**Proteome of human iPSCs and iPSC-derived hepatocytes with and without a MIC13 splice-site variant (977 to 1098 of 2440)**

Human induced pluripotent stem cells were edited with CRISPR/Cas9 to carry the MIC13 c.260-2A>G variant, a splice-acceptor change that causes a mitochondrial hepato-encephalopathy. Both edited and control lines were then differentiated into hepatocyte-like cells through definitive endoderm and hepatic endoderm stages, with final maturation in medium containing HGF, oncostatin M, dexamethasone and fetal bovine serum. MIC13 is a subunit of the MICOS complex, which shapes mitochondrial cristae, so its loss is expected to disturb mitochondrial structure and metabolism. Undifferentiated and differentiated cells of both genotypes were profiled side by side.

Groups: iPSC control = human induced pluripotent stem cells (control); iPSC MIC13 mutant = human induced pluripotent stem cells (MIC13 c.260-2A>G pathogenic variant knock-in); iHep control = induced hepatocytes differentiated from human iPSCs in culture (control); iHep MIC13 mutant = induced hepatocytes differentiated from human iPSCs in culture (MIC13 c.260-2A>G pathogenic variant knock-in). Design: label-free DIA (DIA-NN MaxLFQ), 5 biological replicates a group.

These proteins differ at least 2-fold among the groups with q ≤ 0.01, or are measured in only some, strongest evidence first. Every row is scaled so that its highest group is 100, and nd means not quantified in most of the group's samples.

  CAPRIN1, Caprin-1	iPSC control = 100, iPSC MIC13 mutant = 95, iHep control = 38, iHep MIC13 mutant = 37
  ZNF225, Zinc finger protein 225	iPSC control = 96, iPSC MIC13 mutant = 100, iHep control = 28, iHep MIC13 mutant = 29
  POFUT2, GDP-fucose protein O-fucosyltransferase 2	iPSC control = 35, iPSC MIC13 mutant = 31, iHep control = 78, iHep MIC13 mutant = 100
  CRIPT, Cysteine-rich PDZ-binding protein	iPSC control = 85, iPSC MIC13 mutant = 100, iHep control = 39, iHep MIC13 mutant = 21
  DLAT, Dihydrolipoyllysine-residue acetyltransferase component of pyruvate dehydrogenase complex, mitochondrial	iPSC control = 39, iPSC MIC13 mutant = 36, iHep control = 100, iHep MIC13 mutant = 91
  VWA5A, von Willebrand factor A domain-containing protein 5A	iPSC control = 32, iPSC MIC13 mutant = 58, iHep control = 95, iHep MIC13 mutant = 100
  PTPN14, Tyrosine-protein phosphatase non-receptor type 14	iPSC control = 100, iPSC MIC13 mutant = 61, iHep control = 42, iHep MIC13 mutant = 35
  PRC1, Protein regulator of cytokinesis 1	iPSC control = 100, iPSC MIC13 mutant = 99, iHep control = nd, iHep MIC13 mutant = 32
  SAR1A, Small COPII coat GTPase SAR1A	iPSC control = 35, iPSC MIC13 mutant = 46, iHep control = 100, iHep MIC13 mutant = 96
  ATF7IP, Activating transcription factor 7-interacting protein 1	iPSC control = 91, iPSC MIC13 mutant = 100, iHep control = 28, iHep MIC13 mutant = 30
  ABCE1, ATP-binding cassette sub-family E member 1	iPSC control = 80, iPSC MIC13 mutant = 100, iHep control = 41, iHep MIC13 mutant = 38
  ZNF613, Zinc finger protein 613	iPSC control = 100, iPSC MIC13 mutant = 71, iHep control = 32, iHep MIC13 mutant = 37
  TMLHE, Trimethyllysine dioxygenase, mitochondrial	iPSC control = nd, iPSC MIC13 mutant = 29, iHep control = 82, iHep MIC13 mutant = 100
  ARCN1, Coatomer subunit delta	iPSC control = 40, iPSC MIC13 mutant = 45, iHep control = 100, iHep MIC13 mutant = 89
  PRRC1, Protein PRRC1	iPSC control = 35, iPSC MIC13 mutant = 35, iHep control = 97, iHep MIC13 mutant = 100
  SPINT1, Kunitz-type protease inhibitor 1	iPSC control = 49, iPSC MIC13 mutant = 42, iHep control = 100, iHep MIC13 mutant = 88
  DDX24, ATP-dependent RNA helicase DDX24	iPSC control = 100, iPSC MIC13 mutant = 73, iHep control = 49, iHep MIC13 mutant = 41
  ZNF71, Endothelial zinc finger protein induced by tumor necrosis factor alpha	iPSC control = 82, iPSC MIC13 mutant = 100, iHep control = nd, iHep MIC13 mutant = 24
  G3BP1, Ras GTPase-activating protein-binding protein 1	iPSC control = 92, iPSC MIC13 mutant = 100, iHep control = 40, iHep MIC13 mutant = 39
  ARMCX2, Armadillo repeat-containing X-linked protein 2	iPSC control = 100, iPSC MIC13 mutant = 88, iHep control = 42, iHep MIC13 mutant = 40
  CSNK2A1, Casein kinase II subunit alpha	iPSC control = 100, iPSC MIC13 mutant = 90, iHep control = 44, iHep MIC13 mutant = 47
  NOP9, Nucleolar protein 9	iPSC control = 100, iPSC MIC13 mutant = 72, iHep control = 44, iHep MIC13 mutant = 42
  AGPAT4, 1-acyl-sn-glycerol-3-phosphate acyltransferase delta	iPSC control = 34, iPSC MIC13 mutant = 34, iHep control = 90, iHep MIC13 mutant = 100
  ST3GAL2, CMP-N-acetylneuraminate-beta-galactosamide-alpha-2,3-sialyltransferase 2	iPSC control = 38, iPSC MIC13 mutant = 22, iHep control = 100, iHep MIC13 mutant = 73
  DIDO1, Death-inducer obliterator 1	iPSC control = 100, iPSC MIC13 mutant = 76, iHep control = 38, iHep MIC13 mutant = 37
  TRIM71, E3 ubiquitin-protein ligase TRIM71	iPSC control = 94, iPSC MIC13 mutant = 100, iHep control = 43, iHep MIC13 mutant = 42
  XXYLT1, Xyloside xylosyltransferase 1	iPSC control = 91, iPSC MIC13 mutant = 100, iHep control = 29, iHep MIC13 mutant = 44
  FXR2, RNA-binding protein FXR2	iPSC control = 40, iPSC MIC13 mutant = 48, iHep control = 100, iHep MIC13 mutant = 92
  RPAIN, RPA-interacting protein	iPSC control = 100, iPSC MIC13 mutant = 97, iHep control = 38, iHep MIC13 mutant = 38
  YIPF6, Protein YIPF6	iPSC control = 41, iPSC MIC13 mutant = 33, iHep control = 100, iHep MIC13 mutant = 95
  PPM1G, Protein phosphatase 1G	iPSC control = 80, iPSC MIC13 mutant = 100, iHep control = 39, iHep MIC13 mutant = 37
  SERPINE2, Glia-derived nexin	iPSC control = 58, iPSC MIC13 mutant = 36, iHep control = 100, iHep MIC13 mutant = 90
  SORBS3, Vinexin	iPSC control = 39, iPSC MIC13 mutant = 36, iHep control = 94, iHep MIC13 mutant = 100
  NAV1, Neuron navigator 1	iPSC control = 59, iPSC MIC13 mutant = 100, iHep control = 18, iHep MIC13 mutant = nd
  EIF3K, Eukaryotic translation initiation factor 3 subunit K	iPSC control = 99, iPSC MIC13 mutant = 100, iHep control = 45, iHep MIC13 mutant = 48
  ZNF124, Zinc finger protein 124	iPSC control = 100, iPSC MIC13 mutant = 76, iHep control = 32, iHep MIC13 mutant = 39
  ARID2, AT-rich interactive domain-containing protein 2	iPSC control = 95, iPSC MIC13 mutant = 100, iHep control = 31, iHep MIC13 mutant = 41
  CCT8, T-complex protein 1 subunit theta	iPSC control = 83, iPSC MIC13 mutant = 100, iHep control = 44, iHep MIC13 mutant = 39
  IPO8, Importin-8	iPSC control = 84, iPSC MIC13 mutant = 100, iHep control = 38, iHep MIC13 mutant = 31
  MORC2, ATPase MORC2	iPSC control = 100, iPSC MIC13 mutant = 88, iHep control = 40, iHep MIC13 mutant = 34
  FADS1, Acyl-CoA (8-3)-desaturase	iPSC control = 93, iPSC MIC13 mutant = 100, iHep control = 32, iHep MIC13 mutant = 33
  IPO5, Importin-5	iPSC control = 88, iPSC MIC13 mutant = 100, iHep control = 41, iHep MIC13 mutant = 43
  C8orf82, UPF0598 protein C8orf82	iPSC control = 43, iPSC MIC13 mutant = 38, iHep control = 90, iHep MIC13 mutant = 100
  NUDT8, Mitochondrial coenzyme A diphosphatase NUDT8	iPSC control = 34, iPSC MIC13 mutant = 28, iHep control = 88, iHep MIC13 mutant = 100
  PSPH, Phosphoserine phosphatase	iPSC control = 36, iPSC MIC13 mutant = 55, iHep control = 100, iHep MIC13 mutant = 95
  GOLGA2, Golgin subfamily A member 2	iPSC control = 49, iPSC MIC13 mutant = 41, iHep control = 96, iHep MIC13 mutant = 100
  DHRS7B, Dehydrogenase/reductase SDR family member 7B	iPSC control = 49, iPSC MIC13 mutant = 42, iHep control = 100, iHep MIC13 mutant = 98
  PPP6R2, Serine/threonine-protein phosphatase 6 regulatory subunit 2	iPSC control = nd, iPSC MIC13 mutant = 30, iHep control = 81, iHep MIC13 mutant = 100
  KCTD2, BTB/POZ domain-containing protein KCTD2	iPSC control = 100, iPSC MIC13 mutant = 88, iHep control = 31, iHep MIC13 mutant = 35
  PACSIN2, Protein kinase C and casein kinase substrate in neurons protein 2	iPSC control = 38, iPSC MIC13 mutant = 42, iHep control = 100, iHep MIC13 mutant = 92
  WRAP53, Telomerase Cajal body protein 1	iPSC control = 85, iPSC MIC13 mutant = 100, iHep control = 30, iHep MIC13 mutant = 26
  ILK, Scaffold protein ILK	iPSC control = 37, iPSC MIC13 mutant = 55, iHep control = 100, iHep MIC13 mutant = 100
  ITPRIP, Inositol 1,4,5-trisphosphate receptor-interacting protein	iPSC control = 100, iPSC MIC13 mutant = 94, iHep control = 32, iHep MIC13 mutant = 34
  ZNF84, Zinc finger protein 84	iPSC control = 100, iPSC MIC13 mutant = 84, iHep control = 34, iHep MIC13 mutant = 33
  COTL1, Coactosin-like protein	iPSC control = 38, iPSC MIC13 mutant = 37, iHep control = 100, iHep MIC13 mutant = 78
  HSP90AA1, Heat shock protein HSP 90-alpha	iPSC control = 92, iPSC MIC13 mutant = 100, iHep control = 46, iHep MIC13 mutant = 42
  DDX55, ATP-dependent RNA helicase DDX55	iPSC control = 100, iPSC MIC13 mutant = 68, iHep control = 34, iHep MIC13 mutant = 38
  UMPS, Uridine 5'-monophosphate synthase	iPSC control = 88, iPSC MIC13 mutant = 100, iHep control = 40, iHep MIC13 mutant = 40
  PUS1, Pseudouridylate synthase 1 homolog	iPSC control = 100, iPSC MIC13 mutant = 96, iHep control = 44, iHep MIC13 mutant = 40
  ZKSCAN8, Zinc finger protein with KRAB and SCAN domains 8	iPSC control = 93, iPSC MIC13 mutant = 100, iHep control = 30, iHep MIC13 mutant = 47
  PITHD1, PITH domain-containing protein 1	iPSC control = 88, iPSC MIC13 mutant = 100, iHep control = 39, iHep MIC13 mutant = 42
  RPUSD2, Pseudouridylate synthase RPUSD2	iPSC control = 98, iPSC MIC13 mutant = 100, iHep control = 36, iHep MIC13 mutant = 34
  DCTD, Deoxycytidylate deaminase	iPSC control = 39, iPSC MIC13 mutant = 60, iHep control = 82, iHep MIC13 mutant = 100
  CPE, Carboxypeptidase E	iPSC control = nd, iPSC MIC13 mutant = 27, iHep control = 100, iHep MIC13 mutant = 93
  PREP, Prolyl endopeptidase	iPSC control = 78, iPSC MIC13 mutant = 100, iHep control = 37, iHep MIC13 mutant = 47
  GPR180, Integral membrane protein GPR180	iPSC control = 25, iPSC MIC13 mutant = 35, iHep control = 100, iHep MIC13 mutant = 100
  DIMT1, Dimethyladenosine transferase	iPSC control = 100, iPSC MIC13 mutant = 91, iHep control = 36, iHep MIC13 mutant = 37
  GEMIN6, Gem-associated protein 6	iPSC control = 100, iPSC MIC13 mutant = 92, iHep control = 39, iHep MIC13 mutant = 44
  CTNNB1, Catenin beta-1	iPSC control = 48, iPSC MIC13 mutant = 40, iHep control = 94, iHep MIC13 mutant = 100
  UROD, Uroporphyrinogen decarboxylase	iPSC control = 75, iPSC MIC13 mutant = 100, iHep control = 34, iHep MIC13 mutant = 38
  MPPE1, Metallophosphoesterase 1	iPSC control = 15, iPSC MIC13 mutant = nd, iHep control = 100, iHep MIC13 mutant = 68
  CDC42SE1, CDC42 small effector protein 1	iPSC control = 52, iPSC MIC13 mutant = 39, iHep control = 100, iHep MIC13 mutant = 88
  SRSF4, Serine/arginine-rich splicing factor 4	iPSC control = 45, iPSC MIC13 mutant = 40, iHep control = 92, iHep MIC13 mutant = 100
  TMA16, Translation machinery-associated protein 16	iPSC control = 100, iPSC MIC13 mutant = 95, iHep control = 45, iHep MIC13 mutant = 41
  VPS45, Vacuolar protein sorting-associated protein 45	iPSC control = 54, iPSC MIC13 mutant = 43, iHep control = 91, iHep MIC13 mutant = 100
  LIN28A, Protein lin-28 homolog A	iPSC control = 91, iPSC MIC13 mutant = 100, iHep control = 36, iHep MIC13 mutant = 41
  SUSD2, Sushi domain-containing protein 2	iPSC control = 41, iPSC MIC13 mutant = 29, iHep control = 76, iHep MIC13 mutant = 100
  PFKL, ATP-dependent 6-phosphofructokinase, liver type	iPSC control = 40, iPSC MIC13 mutant = 48, iHep control = 94, iHep MIC13 mutant = 100
  POLR3D, DNA-directed RNA polymerase III subunit RPC4	iPSC control = 100, iPSC MIC13 mutant = 100, iHep control = 25, iHep MIC13 mutant = 28
  NOS3, Nitric oxide synthase 3	iPSC control = nd, iPSC MIC13 mutant = nd, iHep control = 25, iHep MIC13 mutant = 100
  NUDT1, Oxidized purine nucleoside triphosphate hydrolase	iPSC control = 87, iPSC MIC13 mutant = 100, iHep control = 32, iHep MIC13 mutant = 29
  TRRAP, Transformation/transcription domain-associated protein	iPSC control = 87, iPSC MIC13 mutant = 100, iHep control = 39, iHep MIC13 mutant = 44
  GALE, UDP-glucose 4-epimerase	iPSC control = 24, iPSC MIC13 mutant = 38, iHep control = 67, iHep MIC13 mutant = 100
  POLR1B, DNA-directed RNA polymerase I subunit RPA2	iPSC control = 100, iPSC MIC13 mutant = 91, iHep control = 41, iHep MIC13 mutant = 37
  UNC93B1, Protein unc-93 homolog B1	iPSC control = 100, iPSC MIC13 mutant = 85, iHep control = 26, iHep MIC13 mutant = 29
  SLC25A11, Mitochondrial 2-oxoglutarate/malate carrier protein	iPSC control = 50, iPSC MIC13 mutant = 41, iHep control = 100, iHep MIC13 mutant = 100
  SPP1, Osteopontin	iPSC control = 100, iPSC MIC13 mutant = 22, iHep control = nd, iHep MIC13 mutant = nd
  H2AZ1/H2AZ2, Histone H2A.Z	iPSC control = 100, iPSC MIC13 mutant = 87, iHep control = 43, iHep MIC13 mutant = 34
  ZNF668, Zinc finger protein 668	iPSC control = 94, iPSC MIC13 mutant = 100, iHep control = 28, iHep MIC13 mutant = 27
  RAB6A, Ras-related protein Rab-6A	iPSC control = 48, iPSC MIC13 mutant = 40, iHep control = 100, iHep MIC13 mutant = 90
  PDXK, Pyridoxal kinase	iPSC control = 39, iPSC MIC13 mutant = 53, iHep control = 100, iHep MIC13 mutant = 87
  GLA, Alpha-galactosidase A	iPSC control = 91, iPSC MIC13 mutant = 100, iHep control = 51, iHep MIC13 mutant = 40
  FNDC3A, Fibronectin type-III domain-containing protein 3A	iPSC control = 36, iPSC MIC13 mutant = 41, iHep control = 91, iHep MIC13 mutant = 100
  FAM169A, Soluble lamin-associated protein of 75 kDa	iPSC control = 42, iPSC MIC13 mutant = 34, iHep control = 83, iHep MIC13 mutant = 100
  PTPRJ, Receptor-type tyrosine-protein phosphatase eta	iPSC control = 46, iPSC MIC13 mutant = 33, iHep control = 100, iHep MIC13 mutant = 97
  MAN1B1, Endoplasmic reticulum mannosyl-oligosaccharide 1,2-alpha-mannosidase	iPSC control = 44, iPSC MIC13 mutant = 34, iHep control = 86, iHep MIC13 mutant = 100
  H4C1, Histone H4	iPSC control = 77, iPSC MIC13 mutant = 100, iHep control = 35, iHep MIC13 mutant = 37
  COL6A1, Collagen alpha-1(VI) chain	iPSC control = 100, iPSC MIC13 mutant = 75, iHep control = 41, iHep MIC13 mutant = 55
  NAPG, Gamma-soluble NSF attachment protein	iPSC control = 43, iPSC MIC13 mutant = 48, iHep control = 100, iHep MIC13 mutant = 93
  SHTN1, Shootin-1	iPSC control = 32, iPSC MIC13 mutant = 38, iHep control = 95, iHep MIC13 mutant = 100
  ARF1, ADP-ribosylation factor 1	iPSC control = 47, iPSC MIC13 mutant = 41, iHep control = 84, iHep MIC13 mutant = 100
  HMGCR, 3-hydroxy-3-methylglutaryl-coenzyme A reductase	iPSC control = 100, iPSC MIC13 mutant = 71, iHep control = 39, iHep MIC13 mutant = 43
  MOB1B/MOB1A, MOB kinase activator 1B	iPSC control = 79, iPSC MIC13 mutant = 100, iHep control = 35, iHep MIC13 mutant = 37
  PATJ, InaD-like protein	iPSC control = 47, iPSC MIC13 mutant = 36, iHep control = 100, iHep MIC13 mutant = 88
  PPM1B, Protein phosphatase 1B	iPSC control = 93, iPSC MIC13 mutant = 100, iHep control = 40, iHep MIC13 mutant = 40
  CCT4, T-complex protein 1 subunit delta	iPSC control = 92, iPSC MIC13 mutant = 100, iHep control = 41, iHep MIC13 mutant = 35
  PPFIBP1, Liprin-beta-1	iPSC control = 43, iPSC MIC13 mutant = 45, iHep control = 100, iHep MIC13 mutant = 76
  USP33, Ubiquitin carboxyl-terminal hydrolase 33	iPSC control = 100, iPSC MIC13 mutant = 75, iHep control = 37, iHep MIC13 mutant = 29
  SYAP1, Synapse-associated protein 1	iPSC control = 39, iPSC MIC13 mutant = 39, iHep control = 100, iHep MIC13 mutant = 76
  NTPCR, Cancer-related nucleoside-triphosphatase	iPSC control = 95, iPSC MIC13 mutant = 100, iHep control = 44, iHep MIC13 mutant = 55
  RBMS1, RNA-binding motif, single-stranded-interacting protein 1	iPSC control = 34, iPSC MIC13 mutant = 37, iHep control = 100, iHep MIC13 mutant = 90
  FUBP3, Far upstream element-binding protein 3	iPSC control = 45, iPSC MIC13 mutant = 41, iHep control = 100, iHep MIC13 mutant = 86
  ZNF771, Zinc finger protein 771	iPSC control = 75, iPSC MIC13 mutant = 100, iHep control = 34, iHep MIC13 mutant = 41
  SELENBP1, Methanethiol oxidase	iPSC control = 37, iPSC MIC13 mutant = 66, iHep control = 90, iHep MIC13 mutant = 100
  IARS1, Isoleucine--tRNA ligase, cytoplasmic	iPSC control = 84, iPSC MIC13 mutant = 100, iHep control = 43, iHep MIC13 mutant = 46
  RNF20, E3 ubiquitin-protein ligase BRE1A	iPSC control = 87, iPSC MIC13 mutant = 100, iHep control = 42, iHep MIC13 mutant = 49
  FDX1, Adrenodoxin, mitochondrial	iPSC control = 36, iPSC MIC13 mutant = 34, iHep control = 100, iHep MIC13 mutant = 72
  RPS11, Small ribosomal subunit protein uS17	iPSC control = 100, iPSC MIC13 mutant = 98, iHep control = 38, iHep MIC13 mutant = 43
  ACAT2, Acetyl-CoA acetyltransferase, cytosolic	iPSC control = 71, iPSC MIC13 mutant = 100, iHep control = 43, iHep MIC13 mutant = 38
  PGM1, Phosphoglucomutase-1	iPSC control = 40, iPSC MIC13 mutant = 37, iHep control = 77, iHep MIC13 mutant = 100
  KIAA0319L, Dyslexia-associated protein KIAA0319-like protein	iPSC control = 38, iPSC MIC13 mutant = 36, iHep control = 87, iHep MIC13 mutant = 100
  RAB18, Ras-related protein Rab-18	iPSC control = 40, iPSC MIC13 mutant = 39, iHep control = 100, iHep MIC13 mutant = 80